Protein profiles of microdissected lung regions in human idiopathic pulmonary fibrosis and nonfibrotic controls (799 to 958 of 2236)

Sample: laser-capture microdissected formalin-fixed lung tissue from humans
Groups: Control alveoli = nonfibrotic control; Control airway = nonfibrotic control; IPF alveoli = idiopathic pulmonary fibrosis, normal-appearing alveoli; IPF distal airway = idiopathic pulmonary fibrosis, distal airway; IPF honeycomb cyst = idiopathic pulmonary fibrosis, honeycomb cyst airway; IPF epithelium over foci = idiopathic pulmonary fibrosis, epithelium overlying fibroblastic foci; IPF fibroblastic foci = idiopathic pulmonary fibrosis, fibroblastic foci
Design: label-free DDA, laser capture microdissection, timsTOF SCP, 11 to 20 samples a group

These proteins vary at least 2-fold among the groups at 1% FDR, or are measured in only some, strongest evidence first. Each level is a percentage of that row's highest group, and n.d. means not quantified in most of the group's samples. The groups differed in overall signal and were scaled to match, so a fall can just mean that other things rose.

gene,accession,description,Control alveoli,Control airway,IPF alveoli,IPF distal airway,IPF honeycomb cyst,IPF epithelium over foci,IPF fibroblastic foci
CEP131,Q9UPN4,Centrosomal protein of 131 kDa,n.d.,30,16,31,13,n.d.,100
PSPC1,Q8WXF1,Paraspeckle component 1,n.d.,83,19,100,71,41,20
RPL3,P39023,Large ribosomal subunit protein uL3,40,29,34,53,62,34,100
DHRS7B,Q6IAN0,Dehydrogenase/reductase SDR family member 7B,n.d.,100,23,53,43,27,n.d.
PLOD3,O60568,Multifunctional procollagen lysine hydroxylase and glycosyltransferase LH3,100,20,42,20,14,58,19
GTF2I,P78347,General transcription factor II-I,24,100,15,80,80,75,25
CLTB,P09497,Clathrin light chain B,61,28,54,38,48,72,100
AP2M1,Q96CW1,AP-2 complex subunit mu,63,33,75,36,33,56,100
LAMA4,Q16363,Laminin subunit alpha-4,n.d.,n.d.,13,n.d.,n.d.,n.d.,100
TCOF1,Q13428,Treacle protein,100,n.d.,n.d.,8,6,n.d.,8
XRCC6,P12956,X-ray repair cross-complementing protein 6,29,75,41,100,92,61,80
TRIR,Q9BQ61,Telomerase RNA component interacting RNase,n.d.,n.d.,n.d.,20,15,n.d.,100
CLIC5,Q9NZA1,Chloride intracellular channel protein 5,100,n.d.,92,n.d.,17,34,n.d.
HCLS1,P14317,Hematopoietic lineage cell-specific protein,n.d.,n.d.,14,21,24,25,100
HLA-DRB1,P01911,"HLA class II histocompatibility antigen, DRB1 beta chain",43,26,100,14,37,71,49
PCCB,P05166,"Propionyl-CoA carboxylase beta chain, mitochondrial",n.d.,60,n.d.,98,100,44,20
RNPEP,Q9H4A4,Aminopeptidase B,63,97,62,100,81,61,33
CCT6A,P40227,T-complex protein 1 subunit zeta,29,85,46,100,78,38,97
CAPZB,P47756,F-actin-capping protein subunit beta,100,55,87,47,51,80,86
EIF3K,Q9UBQ5,Eukaryotic translation initiation factor 3 subunit K,n.d.,89,50,95,100,62,29
DPYSL4,O14531,Dihydropyrimidinase-related protein 4,n.d.,n.d.,57,17,18,46,100
TM9SF3,Q9HD45,Transmembrane 9 superfamily member 3,n.d.,100,n.d.,62,78,18,22
PCK2,Q16822,"Phosphoenolpyruvate carboxykinase [GTP], mitochondrial",n.d.,14,77,26,49,100,20
TAGLN2,P37802,Transgelin-2,95,43,85,36,43,66,100
LUC7L3,O95232,Luc7-like protein 3,n.d.,100,n.d.,83,89,84,28
HMCN1,Q96RW7,Hemicentin-1,n.d.,n.d.,4,n.d.,n.d.,n.d.,100
SFXN3,Q9BWM7,Sideroflexin-3,37,41,51,33,18,69,100
PPP4C,P60510,Serine/threonine-protein phosphatase 4 catalytic subunit,n.d.,69,59,100,78,65,23
NPC2,P61916,NPC intracellular cholesterol transporter 2,20,13,33,32,62,100,48
CAST,P20810,Calpastatin,35,51,24,99,100,19,55
OSTF1,Q92882,Osteoclast-stimulating factor 1,85,38,100,26,40,77,74
TSTD1,Q8NFU3,Thiosulfate:glutathione sulfurtransferase,29,100,30,79,76,22,5
GUK1,Q16774,Guanylate kinase,n.d.,n.d.,56,n.d.,24,35,100
HMGN5,P82970,High mobility group nucleosome-binding domain-containing protein 5,n.d.,15,n.d.,23,19,n.d.,100
CD81,P60033,CD81 antigen,n.d.,n.d.,30,17,39,14,100
CSPP1,Q1MSJ5,Centrosome and spindle pole-associated protein 1,100,n.d.,36,10,8,n.d.,n.d.
GSDMA,Q96QA5,Gasdermin-A,100,34,40,15,12,28,13
TACC2,O95359,Transforming acidic coiled-coil-containing protein 2,54,11,100,8,5,36,n.d.
S100A14,Q9HCY8,Protein S100-A14,100,36,48,18,18,26,14
CANX,P27824,Calnexin,27,39,44,73,69,53,100
ANXA4,P09525,Annexin A4,53,100,55,62,48,66,34
LLGL2,Q6P1M3,LLGL scribble cell polarity complex component 2,n.d.,100,34,90,60,30,20
ADSS2,P30520,Adenylosuccinate synthetase isozyme 2,n.d.,44,n.d.,100,83,18,23
ALOXE3,Q9BYJ1,Hydroperoxide isomerase ALOXE3,100,36,67,16,12,30,8
WNK1,Q9H4A3,Serine/threonine-protein kinase WNK1,n.d.,n.d.,n.d.,100,76,42,14
TRIM28,Q13263,Transcription intermediary factor 1-beta,26,85,42,100,86,79,57
PCBD1,P61457,Pterin-4-alpha-carbinolamine dehydratase,n.d.,100,n.d.,83,83,55,20
CPSF7,Q8N684,Cleavage and polyadenylation specificity factor subunit 7,n.d.,87,56,79,60,100,26
PMM2,O15305,Phosphomannomutase 2,n.d.,37,16,80,100,54,69
DPP4,P27487,Dipeptidyl peptidase 4,100,50,82,9,6,95,n.d.
CRIP1,P50238,Cysteine-rich protein 1,18,62,27,100,49,19,50
TBCB,Q99426,Tubulin-folding cofactor B,n.d.,79,20,65,58,29,100
FHL2,Q14192,Four and a half LIM domains protein 2,n.d.,n.d.,n.d.,n.d.,12,36,100
TP53BP1,Q12888,TP53-binding protein 1,100,14,12,14,7,12,n.d.
SPAG6,O75602,Sperm-associated antigen 6,n.d.,88,n.d.,100,31,n.d.,n.d.
PRKDC,P78527,DNA-dependent protein kinase catalytic subunit,29,94,39,100,85,83,42
CAMP,P49913,Cathelicidin antimicrobial peptide,100,9,59,6,11,25,22
GIMAP4,Q9NUV9,GTPase IMAP family member 4,69,n.d.,100,n.d.,n.d.,14,54
MRPL12,P52815,Large ribosomal subunit protein bL12m,100,5,n.d.,8,6,3,5
CALM1,P0DP23,Calmodulin-1,50,58,50,71,53,40,100
SRSF10,O75494,Serine/arginine-rich splicing factor 10,n.d.,100,n.d.,76,50,48,16
SLC27A3,Q5K4L6,Long-chain fatty acid transport protein 3,n.d.,35,100,16,18,90,n.d.
ERH,P84090,Enhancer of rudimentary homolog,34,71,38,100,66,46,49
SORT1,Q99523,Sortilin,76,n.d.,100,27,25,48,45
LTBP2,Q14767,Latent-transforming growth factor beta-binding protein 2,42,32,60,24,23,34,100
UPF2,Q9HAU5,Regulator of nonsense transcripts 2,100,61,33,27,11,40,n.d.
TARDBP,Q13148,TAR DNA-binding protein 43,32,100,46,96,76,91,47
SPATA18,Q8TC71,Mitochondria-eating protein,n.d.,100,29,63,25,n.d.,n.d.
HMGB2,P26583,High mobility group protein B2,n.d.,76,29,100,60,31,75
AIF1,P55008,Allograft inflammatory factor 1,n.d.,n.d.,n.d.,28,27,n.d.,100
GLB1,P16278,Beta-galactosidase,n.d.,n.d.,n.d.,10,31,100,31
SERPINA1,P01009,Alpha-1-antitrypsin,26,17,40,25,26,33,100
SNX1,Q13596,Sorting nexin-1,44,33,61,32,47,57,100
IARS2,Q9NSE4,"Isoleucine--tRNA ligase, mitochondrial",29,88,35,100,74,62,25
ACTR2,P61160,Actin-related protein 2,61,35,77,40,45,85,100
SDR9C7,Q8NEX9,Short-chain dehydrogenase/reductase family 9C member 7,100,35,86,17,17,59,23
TMED2,Q15363,Transmembrane emp24 domain-containing protein 2,n.d.,23,11,51,100,25,45
PPT1,P50897,Palmitoyl-protein thioesterase 1,49,100,49,75,40,73,26
MARK2,Q7KZI7,Serine/threonine-protein kinase MARK2,n.d.,100,n.d.,49,38,n.d.,7
FLNB,O75369,Filamin-B,53,100,56,98,83,92,43
MIA3,Q5JRA6,Transport and Golgi organization protein 1 homolog,n.d.,100,n.d.,5,5,n.d.,2
ATP5IF1,Q9UII2,"ATPase inhibitor, mitochondrial",n.d.,86,36,100,61,32,n.d.
EIF3A,Q14152,Eukaryotic translation initiation factor 3 subunit A,25,95,65,94,100,75,46
APOBR,Q0VD83,Apolipoprotein B receptor,84,n.d.,72,n.d.,21,100,19
GPI,P06744,Glucose-6-phosphate isomerase,58,42,49,45,50,41,100
MECP2,P51608,Methyl-CpG-binding protein 2,n.d.,34,n.d.,100,78,17,93
IGHA1,P01876,Immunoglobulin heavy constant alpha 1,57,22,66,26,43,63,100
ARPIN,Q7Z6K5,Arpin,82,64,100,51,49,60,20
SH3GLB1,Q9Y371,Endophilin-B1,n.d.,25,65,41,57,48,100
SNRNP70,P08621,U1 small nuclear ribonucleoprotein 70 kDa,n.d.,100,44,95,64,70,24
EPRS1,P07814,Bifunctional glutamate/proline--tRNA ligase,49,76,33,93,100,50,61
CPE,P16870,Carboxypeptidase E,100,67,57,31,18,33,15
CSTF2,P33240,Cleavage stimulation factor subunit 2,n.d.,2,n.d.,2,2,1,100
LSM6,P62312,U6 snRNA-associated Sm-like protein LSm6,n.d.,76,16,100,86,26,57
PREP,P48147,Prolyl endopeptidase,53,62,42,61,100,74,25
CCT5,P48643,T-complex protein 1 subunit epsilon,38,73,41,100,90,40,98
MAP7D1,Q3KQU3,MAP7 domain-containing protein 1,n.d.,n.d.,n.d.,n.d.,19,100,12
CHTOP,Q9Y3Y2,Chromatin target of PRMT1 protein,41,99,23,100,65,39,42
NQO2,P16083,Ribosyldihydronicotinamide dehydrogenase [quinone],55,39,100,29,25,53,13
SNX6,Q9UNH7,Sorting nexin-6,n.d.,n.d.,24,32,43,33,100
MGST2,Q99735,Microsomal glutathione S-transferase 2,100,95,84,73,65,91,31
GALNT2,Q10471,Polypeptide N-acetylgalactosaminyltransferase 2,n.d.,6,n.d.,24,36,100,28
SNX12,Q9UMY4,Sorting nexin-12,n.d.,11,100,9,12,13,11
SH3GL1,Q99961,Endophilin-A2,87,31,69,21,27,53,100
HNMT,P50135,Histamine N-methyltransferase,100,60,63,72,51,45,18
SAMHD1,Q9Y3Z3,Deoxynucleoside triphosphate triphosphohydrolase SAMHD1,32,84,36,100,57,42,51
PLP2,Q04941,Proteolipid protein 2,100,60,79,35,24,53,46
SRP68,Q9UHB9,Signal recognition particle subunit SRP68,n.d.,6,16,9,12,100,8
CPT2,P23786,"Carnitine O-palmitoyltransferase 2, mitochondrial",n.d.,13,n.d.,71,100,67,n.d.
SKIC2,Q15477,Superkiller complex protein 2,n.d.,60,n.d.,100,94,55,22
GBP1,P32455,Guanylate-binding protein 1,21,12,61,31,23,52,100
KCTD12,Q96CX2,BTB/POZ domain-containing protein KCTD12,55,100,89,90,26,34,70
DRG1,Q9Y295,Developmentally-regulated GTP-binding protein 1,n.d.,88,25,100,91,35,36
VPS13A,Q96RL7,Intermembrane lipid transfer protein VPS13A,n.d.,n.d.,100,6,4,n.d.,n.d.
UBE2V2,Q15819,Ubiquitin-conjugating enzyme E2 variant 2,64,86,100,72,62,70,28
ILF2,Q12905,Interleukin enhancer-binding factor 2,32,84,31,100,85,63,51
DCPS,Q96C86,m7GpppX diphosphatase,n.d.,29,n.d.,100,76,n.d.,52
SYPL1,Q16563,Synaptophysin-like protein 1,100,39,59,23,20,41,27
PBXIP1,Q96AQ6,Pre-B-cell leukemia transcription factor-interacting protein 1,n.d.,40,38,31,54,100,24
IKBIP,Q70UQ0,Inhibitor of nuclear factor kappa-B kinase-interacting protein,n.d.,54,n.d.,24,5,n.d.,100
MZB1,Q8WU39,Marginal zone B- and B1-cell-specific protein,n.d.,n.d.,18,n.d.,n.d.,8,100
OPTN,Q96CV9,Optineurin,100,n.d.,n.d.,8,10,8,9
HNRNPL,P14866,Heterogeneous nuclear ribonucleoprotein L,25,81,26,100,76,59,42
DHRS7,Q9Y394,Dehydrogenase/reductase SDR family member 7,72,25,100,31,38,71,52
CYBA,P13498,Cytochrome b-245 light chain,n.d.,n.d.,100,n.d.,25,96,66
DSP,P15924,Desmoplakin,100,36,34,17,17,36,12
PTBP3,O95758,Polypyrimidine tract-binding protein 3,43,86,45,100,77,64,45
LAMC2,Q13753,Laminin subunit gamma-2,n.d.,n.d.,100,n.d.,n.d.,76,17
CTSD,P07339,Cathepsin D,76,100,57,63,35,72,28
S100A11,P31949,Protein S100-A11,54,100,51,76,63,81,38
ITGB6,P18564,Integrin beta-6,n.d.,n.d.,n.d.,n.d.,n.d.,100,22
LIN7C,Q9NUP9,Protein lin-7 homolog C,32,100,35,82,65,61,46
NDRG2,Q9UN36,Protein NDRG2,n.d.,34,20,87,89,45,100
PRKAR2A,P13861,cAMP-dependent protein kinase type II-alpha regulatory subunit,51,87,54,100,63,39,50
IGHV3-7,P01780,Immunoglobulin heavy variable 3-7,44,25,74,31,45,58,100
MRPL58,Q14197,Large ribosomal subunit protein mL62,n.d.,43,17,26,19,n.d.,100
SMU1,Q2TAY7,WD40 repeat-containing protein SMU1,37,80,28,100,69,48,25
AQP5,P55064,Aquaporin-5,100,42,36,29,35,42,12
GPNMB,Q14956,Transmembrane glycoprotein NMB,100,38,50,26,12,47,29
ACTR3,P61158,Actin-related protein 3,86,39,100,36,47,95,93
LAMB3,Q13751,Laminin subunit beta-3,89,68,100,29,31,83,16
ST13,P50502,Hsc70-interacting protein,n.d.,86,27,100,77,31,62
CLU,P10909,Clusterin,55,30,48,33,99,34,100
HMGN2,P05204,Non-histone chromosomal protein HMG-17,n.d.,43,n.d.,82,80,26,100
COL16A1,Q07092,Collagen alpha-1(XVI) chain,n.d.,n.d.,n.d.,15,n.d.,n.d.,100
EIF4G1,Q04637,Eukaryotic translation initiation factor 4 gamma 1,n.d.,65,23,96,100,77,92
GCA,P28676,Grancalcin,100,n.d.,48,9,10,24,32
GNB1,P62873,Guanine nucleotide-binding protein G(I)/G(S)/G(T) subunit beta-1,44,30,57,35,37,35,100
INF2,Q27J81,Inverted formin-2,40,n.d.,34,27,17,100,38
ACTG1,P63261,"Actin, cytoplasmic 2",64,29,100,30,37,65,67
GSTK1,Q9Y2Q3,Glutathione S-transferase kappa 1,33,76,40,98,100,44,37
HNRNPUL1,Q9BUJ2,Heterogeneous nuclear ribonucleoprotein U-like protein 1,n.d.,81,21,100,73,46,56
FAH,P16930,Fumarylacetoacetase,100,42,80,26,34,50,37
PPIA,P62937,Peptidyl-prolyl cis-trans isomerase A,51,41,63,53,58,49,100
PERP,Q96FX8,p53 apoptosis effector related to PMP-22,n.d.,8,21,88,56,22,100
PLPBP,O94903,Pyridoxal phosphate homeostasis protein,n.d.,27,26,35,34,25,100
FAM120A,Q9NZB2,Constitutive coactivator of PPAR-gamma-like protein 1,16,47,29,100,88,36,60
ZRANB2,O95218,Zinc finger Ran-binding domain-containing protein 2,n.d.,46,n.d.,100,88,33,22
RNASE3,P12724,Eosinophil cationic protein,87,21,77,13,33,100,84
SERPINA12,Q8IW75,Serpin A12,100,40,82,19,18,33,22